## Kidney cortex metabolites in wild-type and TRACK transgenic mice on control or vitamin A-deficient diets

Male C57BL/6 mice, wild type or TRACK (transgenic cancer of the kidney), were fed a vitamin A-sufficient or vitamin A-deficient diet from shortly after weaning for 24 weeks. Kidney cortex was then analysed for polar metabolites and lipids by LC-MS. TRACK mice express a stabilized, constitutively active HIF-1α in renal proximal tubule cells and develop lesions resembling early clear cell renal carcinoma. Vitamin A acts largely through retinoic acid signalling. The animals were fasted overnight before tissue collection.

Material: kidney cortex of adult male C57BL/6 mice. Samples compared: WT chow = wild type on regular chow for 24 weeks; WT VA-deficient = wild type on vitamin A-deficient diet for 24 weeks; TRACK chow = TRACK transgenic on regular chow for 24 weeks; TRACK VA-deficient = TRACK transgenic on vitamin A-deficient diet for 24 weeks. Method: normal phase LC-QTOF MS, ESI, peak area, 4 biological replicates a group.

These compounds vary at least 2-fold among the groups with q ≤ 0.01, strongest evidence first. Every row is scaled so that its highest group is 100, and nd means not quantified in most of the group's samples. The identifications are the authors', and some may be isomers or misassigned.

Metabolite	WT chow	WT VA-deficient	TRACK chow	TRACK VA-deficient
Stachyose	94	4	100	8
N-Carbamoylaspartic acid	100	21	18	2
EPA	100	13	46	11
Glutathione	8	22	37	100
Raffinose	28	9	100	60
Dihydroxyacetone phosphate	19	12	100	56
Glyceraldehyde 3-phosphate	20	12	100	55
Glucose	90	100	31	19
Sedoheptulose 7-phosphate	100	77	28	21
meso-Tartaric acid or Tartaric acid	17	86	22	100
Phosphoenolpyruvic acid	69	100	18	27
Ophthalmic acid	19	34	88	100
Pyroglutamic acid	88	100	20	24
2-Aminoadipic acid	20	20	100	41
Hypotaurine	40	23	100	60
Docosahexaenoic acid	100	49	61	33
2-Phosphoglyceric acid	100	100	32	42
3-Phosphoglyceric acid	100	100	33	41
LPE 18:2	100	40	82	40
S-Adenosylhomocysteine	100	95	45	49
9,10-EpOME	100	44	94	53
9-HODE or 13-HODE or 12,13-EpOME	100	43	86	52

The glycolytic intermediates dihydroxyacetone phosphate and glyceraldehyde 3-phosphate peak in TRACK kidneys, which fits HIF-1α driving glycolysis, while free glucose is higher in wild-type cortex. The plant sugar stachyose is high in chow-fed mice and low on the vitamin A-deficient diet, which probably reflects differences in diet composition rather than kidney metabolism. Glutathione and ophthalmic acid are highest in TRACK mice on the vitamin A-deficient diet.